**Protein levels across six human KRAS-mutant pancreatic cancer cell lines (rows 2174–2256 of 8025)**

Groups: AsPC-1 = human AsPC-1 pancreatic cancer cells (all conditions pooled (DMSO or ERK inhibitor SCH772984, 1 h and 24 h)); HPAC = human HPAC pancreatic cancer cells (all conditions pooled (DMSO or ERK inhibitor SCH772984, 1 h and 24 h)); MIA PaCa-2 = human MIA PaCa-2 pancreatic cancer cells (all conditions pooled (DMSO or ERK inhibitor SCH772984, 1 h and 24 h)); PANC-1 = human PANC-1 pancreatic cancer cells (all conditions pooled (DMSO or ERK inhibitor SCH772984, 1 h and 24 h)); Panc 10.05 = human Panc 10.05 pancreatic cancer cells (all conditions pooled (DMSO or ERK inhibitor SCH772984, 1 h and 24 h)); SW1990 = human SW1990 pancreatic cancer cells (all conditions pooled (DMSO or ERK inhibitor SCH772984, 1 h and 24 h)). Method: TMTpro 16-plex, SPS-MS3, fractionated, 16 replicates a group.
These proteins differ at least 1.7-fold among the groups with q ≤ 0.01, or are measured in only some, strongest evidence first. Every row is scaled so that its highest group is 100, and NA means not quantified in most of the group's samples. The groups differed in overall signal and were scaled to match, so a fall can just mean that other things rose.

PRR15 (Proline-rich protein 15) [Q8IV56]: AsPC-1 = 38, HPAC = 100, MIA PaCa-2 = NA, PANC-1 = NA, Panc 10.05 = 7, SW1990 = 9; ABCG2 (Broad substrate specificity ATP-binding cassette transporter ABCG2) [Q9UNQ0]: AsPC-1 = 100, HPAC = 11, MIA PaCa-2 = NA, PANC-1 = NA, Panc 10.05 = NA, SW1990 = 7; ELP5 (Elongator complex protein 5) [Q8TE02]: AsPC-1 = 11, HPAC = 7, MIA PaCa-2 = 100, PANC-1 = 72, Panc 10.05 = NA, SW1990 = 14; IMP3 (U3 small nucleolar ribonucleoprotein protein IMP3) [Q9NV31]: AsPC-1 = 15, HPAC = 64, MIA PaCa-2 = 38, PANC-1 = 100, Panc 10.05 = 70, SW1990 = 7; ARHGEF40 (Rho guanine nucleotide exchange factor 40) [Q8TER5]: AsPC-1 = 7, HPAC = NA, MIA PaCa-2 = 16, PANC-1 = NA, Panc 10.05 = NA, SW1990 = 100; CDC42EP2 (Cdc42 effector protein 2) [O14613]: AsPC-1 = 100, HPAC = 7, MIA PaCa-2 = NA, PANC-1 = 10, Panc 10.05 = NA, SW1990 = 57; RPP25 (Ribonuclease P protein subunit p25) [Q9BUL9]: AsPC-1 = 100, HPAC = 7, MIA PaCa-2 = 38, PANC-1 = 46, Panc 10.05 = 62, SW1990 = 38; PAXIP1 (PAX-interacting protein 1) [Q6ZW49]: AsPC-1 = 43, HPAC = 7, MIA PaCa-2 = 47, PANC-1 = 51, Panc 10.05 = 100, SW1990 = 15; FECH (Ferrochelatase, mitochondrial) [P22830]: AsPC-1 = 7, HPAC = 9, MIA PaCa-2 = 100, PANC-1 = 44, Panc 10.05 = 13, SW1990 = 18; ABCC3 (ATP-binding cassette sub-family C member 3) [O15438]: AsPC-1 = 100, HPAC = 25, MIA PaCa-2 = NA, PANC-1 = 53, Panc 10.05 = 31, SW1990 = 7; CASZ1 (Zinc finger protein castor homolog 1) [Q86V15]: AsPC-1 = NA, HPAC = 48, MIA PaCa-2 = 57, PANC-1 = 100, Panc 10.05 = 7, SW1990 = 10; MTRES1 (Mitochondrial transcription rescue factor 1) [Q9P0P8]: AsPC-1 = 75, HPAC = NA, MIA PaCa-2 = 100, PANC-1 = 48, Panc 10.05 = 7, SW1990 = 37; SOCS6 (Suppressor of cytokine signaling 6) [O14544]: AsPC-1 = NA, HPAC = 7, MIA PaCa-2 = 100, PANC-1 = 10, Panc 10.05 = 13, SW1990 = NA; IDH3G (Isocitrate dehydrogenase [NAD] subunit gamma, mitochondrial) [P51553]: AsPC-1 = 35, HPAC = 10, MIA PaCa-2 = 7, PANC-1 = 100, Panc 10.05 = 24, SW1990 = 29; ENTR1 (Endosome-associated-trafficking regulator 1) [Q96C92]: AsPC-1 = 100, HPAC = 7, MIA PaCa-2 = 49, PANC-1 = NA, Panc 10.05 = 35, SW1990 = NA; THBS1 (Thrombospondin-1) [P07996]: AsPC-1 = 20, HPAC = 31, MIA PaCa-2 = 7, PANC-1 = 12, Panc 10.05 = 64, SW1990 = 100; MGST2 (Microsomal glutathione S-transferase 2) [Q99735]: AsPC-1 = 100, HPAC = 70, MIA PaCa-2 = 12, PANC-1 = 11, Panc 10.05 = 7, SW1990 = 17; TTC28 (Tetratricopeptide repeat protein 28) [Q96AY4]: AsPC-1 = 7, HPAC = NA, MIA PaCa-2 = 100, PANC-1 = 61, Panc 10.05 = NA, SW1990 = NA.
PIR (Pirin) [O00625]: AsPC-1 = 7, HPAC = 100, MIA PaCa-2 = 21, PANC-1 = 84, Panc 10.05 = 43, SW1990 = 59; DEPTOR (DEP domain-containing mTOR-interacting protein) [Q8TB45]: AsPC-1 = 33, HPAC = 100, MIA PaCa-2 = 7, PANC-1 = NA, Panc 10.05 = NA, SW1990 = NA; DCAKD (Dephospho-CoA kinase domain-containing protein) [Q8WVC6]: AsPC-1 = 42, HPAC = 14, MIA PaCa-2 = 100, PANC-1 = 7, Panc 10.05 = 32, SW1990 = 25; STRIP1 (Striatin-interacting protein 1) [Q5VSL9]: AsPC-1 = 7, HPAC = 100, MIA PaCa-2 = 43, PANC-1 = 25, Panc 10.05 = 9, SW1990 = 22; NFIC (Nuclear factor 1 C-type) [P08651]: AsPC-1 = 18, HPAC = 7, MIA PaCa-2 = 100, PANC-1 = 20, Panc 10.05 = 41, SW1990 = 12; TAF5L (TAF5-like RNA polymerase II p300/CBP-associated factor-associated factor 65 kDa subunit 5L) [O75529]: AsPC-1 = 29, HPAC = 14, MIA PaCa-2 = 100, PANC-1 = 13, Panc 10.05 = 41, SW1990 = 7; CHMP4C (Charged multivesicular body protein 4c) [Q96CF2]: AsPC-1 = 45, HPAC = 38, MIA PaCa-2 = NA, PANC-1 = 13, Panc 10.05 = 100, SW1990 = 7; TUBB4A (Tubulin beta-4A chain) [P04350]: AsPC-1 = NA, HPAC = NA, MIA PaCa-2 = 100, PANC-1 = 22, Panc 10.05 = NA, SW1990 = 7; NRBP2 (Nuclear receptor-binding protein 2) [Q9NSY0]: AsPC-1 = 100, HPAC = NA, MIA PaCa-2 = NA, PANC-1 = 7, Panc 10.05 = NA, SW1990 = 29; NBR1 (Next to BRCA1 gene 1 protein) [Q14596]: AsPC-1 = 20, HPAC = 55, MIA PaCa-2 = 32, PANC-1 = NA, Panc 10.05 = 100, SW1990 = 7; MTFMT (Methionyl-tRNA formyltransferase, mitochondrial) [Q96DP5]: AsPC-1 = 84, HPAC = 7, MIA PaCa-2 = 93, PANC-1 = 13, Panc 10.05 = 48, SW1990 = 100; TMEM104 (Transmembrane protein 104) [Q8NE00]: AsPC-1 = 8, HPAC = 18, MIA PaCa-2 = 33, PANC-1 = 100, Panc 10.05 = 13, SW1990 = 7; SPIRE1 (Protein spire homolog 1) [Q08AE8]: AsPC-1 = 36, HPAC = 7, MIA PaCa-2 = 61, PANC-1 = 100, Panc 10.05 = 33, SW1990 = 46; NDUFC1 (NADH dehydrogenase [ubiquinone] 1 subunit C1, mitochondrial) [O43677]: AsPC-1 = 100, HPAC = 7, MIA PaCa-2 = 53, PANC-1 = 83, Panc 10.05 = NA, SW1990 = 47; MICALL2 (MICAL-like protein 2) [Q8IY33]: AsPC-1 = 100, HPAC = 29, MIA PaCa-2 = 8, PANC-1 = 42, Panc 10.05 = 7, SW1990 = 45; CD276 (CD276 antigen) [Q5ZPR3]: AsPC-1 = 53, HPAC = 7, MIA PaCa-2 = 100, PANC-1 = 47, Panc 10.05 = 38, SW1990 = 48; ARG2 (Arginase-2, mitochondrial) [P78540]: AsPC-1 = NA, HPAC = 100, MIA PaCa-2 = 78, PANC-1 = NA, Panc 10.05 = NA, SW1990 = 7; SAMD9L (Sterile alpha motif domain-containing protein 9-like) [Q8IVG5]: AsPC-1 = NA, HPAC = 37, MIA PaCa-2 = 57, PANC-1 = NA, Panc 10.05 = 7, SW1990 = 100.
SHTN1 (Shootin-1) [A0MZ66]: AsPC-1 = 18, HPAC = 43, MIA PaCa-2 = 7, PANC-1 = 60, Panc 10.05 = 100, SW1990 = 8; RIT1 (GTP-binding protein Rit1) [Q92963]: AsPC-1 = 7, HPAC = 100, MIA PaCa-2 = NA, PANC-1 = NA, Panc 10.05 = 10, SW1990 = 92; TXN (Thioredoxin) [P10599]: AsPC-1 = 10, HPAC = 100, MIA PaCa-2 = 7, PANC-1 = 9, Panc 10.05 = 15, SW1990 = 34; LGALS1 (Galectin-1) [P09382]: AsPC-1 = 7, HPAC = 8, MIA PaCa-2 = 22, PANC-1 = 43, Panc 10.05 = 19, SW1990 = 100; PRAF2 (PRA1 family protein 2) [O60831]: AsPC-1 = NA, HPAC = 8, MIA PaCa-2 = 100, PANC-1 = 50, Panc 10.05 = 16, SW1990 = 56; UBE2S (Ubiquitin-conjugating enzyme E2 S) [Q16763]: AsPC-1 = 7, HPAC = 49, MIA PaCa-2 = 68, PANC-1 = 100, Panc 10.05 = 37, SW1990 = 45; PROCR (Endothelial protein C receptor) [Q9UNN8]: AsPC-1 = 51, HPAC = 40, MIA PaCa-2 = 25, PANC-1 = 38, Panc 10.05 = 8, SW1990 = 100; USP28 (Ubiquitin carboxyl-terminal hydrolase 28) [Q96RU2]: AsPC-1 = 27, HPAC = 8, MIA PaCa-2 = 48, PANC-1 = 97, Panc 10.05 = 8, SW1990 = 100; NAA30 (N-alpha-acetyltransferase 30) [Q147X3]: AsPC-1 = 11, HPAC = 9, MIA PaCa-2 = 26, PANC-1 = 8, Panc 10.05 = 15, SW1990 = 100; S100A11 (Protein S100-A11) [P31949]: AsPC-1 = 100, HPAC = 66, MIA PaCa-2 = 16, PANC-1 = 17, Panc 10.05 = 31, SW1990 = 8; YBEY (Endoribonuclease YbeY) [P58557]: AsPC-1 = 100, HPAC = 76, MIA PaCa-2 = 91, PANC-1 = 13, Panc 10.05 = 41, SW1990 = 8; TNFAIP3 (Tumor necrosis factor alpha-induced protein 3) [P21580]: AsPC-1 = NA, HPAC = 74, MIA PaCa-2 = 8, PANC-1 = NA, Panc 10.05 = NA, SW1990 = 100; CORO7 (Coronin-7) [P57737]: AsPC-1 = 79, HPAC = 8, MIA PaCa-2 = 100, PANC-1 = 28, Panc 10.05 = 28, SW1990 = 57; CYLD (Ubiquitin carboxyl-terminal hydrolase CYLD) [Q9NQC7]: AsPC-1 = NA, HPAC = NA, MIA PaCa-2 = 100, PANC-1 = NA, Panc 10.05 = 75, SW1990 = 8; RIPOR1 (Rho family-interacting cell polarization regulator 1) [Q6ZS17]: AsPC-1 = 8, HPAC = 8, MIA PaCa-2 = 32, PANC-1 = 27, Panc 10.05 = 15, SW1990 = 100; TAPBPL (Tapasin-related protein) [Q9BX59]: AsPC-1 = 8, HPAC = 100, MIA PaCa-2 = 9, PANC-1 = 9, Panc 10.05 = 35, SW1990 = NA; MAGED2 (Melanoma-associated antigen D2) [Q9UNF1]: AsPC-1 = 40, HPAC = 9, MIA PaCa-2 = 34, PANC-1 = 62, Panc 10.05 = 8, SW1990 = 100; PAIP1 (Polyadenylate-binding protein-interacting protein 1) [Q9H074]: AsPC-1 = 44, HPAC = 100, MIA PaCa-2 = 27, PANC-1 = 24, Panc 10.05 = 26, SW1990 = 8.
SLC7A6OS (Probable RNA polymerase II nuclear localization protein SLC7A6OS) [Q96CW6]: AsPC-1 = 99, HPAC = 100, MIA PaCa-2 = 90, PANC-1 = 76, Panc 10.05 = 43, SW1990 = 8; DYNC2I1 (Cytoplasmic dynein 2 intermediate chain 1) [Q8WVS4]: AsPC-1 = NA, HPAC = 8, MIA PaCa-2 = 82, PANC-1 = 100, Panc 10.05 = NA, SW1990 = 78; TGFBRAP1 (Transforming growth factor-beta receptor-associated protein 1) [Q8WUH2]: AsPC-1 = 8, HPAC = 61, MIA PaCa-2 = 84, PANC-1 = 100, Panc 10.05 = 58, SW1990 = 98; GDE1 (Glycerophosphodiester phosphodiesterase 1) [Q9NZC3]: AsPC-1 = 8, HPAC = 64, MIA PaCa-2 = 48, PANC-1 = 100, Panc 10.05 = NA, SW1990 = 31; EMC3 (ER membrane protein complex subunit 3) [Q9P0I2]: AsPC-1 = 100, HPAC = 64, MIA PaCa-2 = 47, PANC-1 = 31, Panc 10.05 = 8, SW1990 = 47; DNMT3B (DNA (cytosine-5)-methyltransferase 3B) [Q9UBC3]: AsPC-1 = NA, HPAC = NA, MIA PaCa-2 = NA, PANC-1 = 100, Panc 10.05 = NA, SW1990 = 3; MRPS21 (Small ribosomal subunit protein bS21m) [P82921]: AsPC-1 = 100, HPAC = 8, MIA PaCa-2 = NA, PANC-1 = 17, Panc 10.05 = 17, SW1990 = 14; TGS1 (Trimethylguanosine synthase) [Q96RS0]: AsPC-1 = 31, HPAC = 56, MIA PaCa-2 = 100, PANC-1 = 52, Panc 10.05 = 8, SW1990 = 13; GOSR1 (Golgi SNAP receptor complex member 1) [O95249]: AsPC-1 = 14, HPAC = 100, MIA PaCa-2 = 8, PANC-1 = 30, Panc 10.05 = 16, SW1990 = 25; SLC30A5 (Proton-coupled zinc antiporter SLC30A5) [Q8TAD4]: AsPC-1 = 100, HPAC = 17, MIA PaCa-2 = 13, PANC-1 = 8, Panc 10.05 = 13, SW1990 = 32; METTL5 (rRNA N(6)-adenosine-methyltransferase METTL5) [Q9NRN9]: AsPC-1 = 39, HPAC = 25, MIA PaCa-2 = 34, PANC-1 = 100, Panc 10.05 = 8, SW1990 = 63; IFIT1 (Antiviral innate immune response effector IFIT1) [P09914]: AsPC-1 = 8, HPAC = 26, MIA PaCa-2 = 10, PANC-1 = 28, Panc 10.05 = 100, SW1990 = 60; PNPLA8 (Calcium-independent phospholipase A2-gamma) [Q9NP80]: AsPC-1 = 11, HPAC = 100, MIA PaCa-2 = 8, PANC-1 = 41, Panc 10.05 = 33, SW1990 = 26; MAP2K7 (Dual specificity mitogen-activated protein kinase kinase 7) [O14733]: AsPC-1 = 100, HPAC = 18, MIA PaCa-2 = 55, PANC-1 = 21, Panc 10.05 = 53, SW1990 = 8; CASP4 (Caspase-4) [P49662]: AsPC-1 = 33, HPAC = 55, MIA PaCa-2 = 52, PANC-1 = 8, Panc 10.05 = 100, SW1990 = 54; MEAF6 (Chromatin modification-related protein MEAF6) [Q9HAF1]: AsPC-1 = 24, HPAC = 12, MIA PaCa-2 = 29, PANC-1 = 100, Panc 10.05 = 67, SW1990 = 8; ZFYVE26 (Zinc finger FYVE domain-containing protein 26) [Q68DK2]: AsPC-1 = 41, HPAC = 8, MIA PaCa-2 = 100, PANC-1 = 9, Panc 10.05 = 51, SW1990 = 45; PDE4D (3',5'-cyclic-AMP phosphodiesterase 4D) [Q08499]: AsPC-1 = 100, HPAC = 79, MIA PaCa-2 = NA, PANC-1 = 15, Panc 10.05 = NA, SW1990 = 8.
HMGB3 (High mobility group protein B3) [O15347]: AsPC-1 = 22, HPAC = 18, MIA PaCa-2 = 23, PANC-1 = 54, Panc 10.05 = 8, SW1990 = 100; SIL1 (Nucleotide exchange factor SIL1) [Q9H173]: AsPC-1 = 12, HPAC = 8, MIA PaCa-2 = 35, PANC-1 = 100, Panc 10.05 = 14, SW1990 = 8; MAP4K2 (Mitogen-activated protein kinase kinase kinase kinase 2) [Q12851]: AsPC-1 = 100, HPAC = 8, MIA PaCa-2 = NA, PANC-1 = 15, Panc 10.05 = 27, SW1990 = 50; PLXNA1 (Plexin-A1) [Q9UIW2]: AsPC-1 = 8, HPAC = 15, MIA PaCa-2 = 59, PANC-1 = 78, Panc 10.05 = 73, SW1990 = 100; TRAPPC9 (Trafficking protein particle complex subunit 9) [Q96Q05]: AsPC-1 = 32, HPAC = 100, MIA PaCa-2 = 50, PANC-1 = 29, Panc 10.05 = 8, SW1990 = 14; CRYBG3 (Very large A-kinase anchor protein) [Q68DQ2]: AsPC-1 = 15, HPAC = 17, MIA PaCa-2 = 16, PANC-1 = 100, Panc 10.05 = 53, SW1990 = 8; FKBP10 (Peptidyl-prolyl cis-trans isomerase FKBP10) [Q96AY3]: AsPC-1 = NA, HPAC = 15, MIA PaCa-2 = 100, PANC-1 = 13, Panc 10.05 = 8, SW1990 = 26; RPS21 (Small ribosomal subunit protein eS21) [P63220]: AsPC-1 = 8, HPAC = 67, MIA PaCa-2 = 46, PANC-1 = 100, Panc 10.05 = 14, SW1990 = 8; MLX (Max-like protein X) [Q9UH92]: AsPC-1 = 79, HPAC = 14, MIA PaCa-2 = 8, PANC-1 = 41, Panc 10.05 = 100, SW1990 = 46; RPS19BP1 (Active regulator of SIRT1) [Q86WX3]: AsPC-1 = 60, HPAC = 83, MIA PaCa-2 = 95, PANC-1 = 100, Panc 10.05 = 8, SW1990 = 29; PKMYT1 (Membrane-associated tyrosine- and threonine-specific cdc2-inhibitory kinase) [Q99640]: AsPC-1 = 18, HPAC = 8, MIA PaCa-2 = 12, PANC-1 = 100, Panc 10.05 = 24, SW1990 = 33.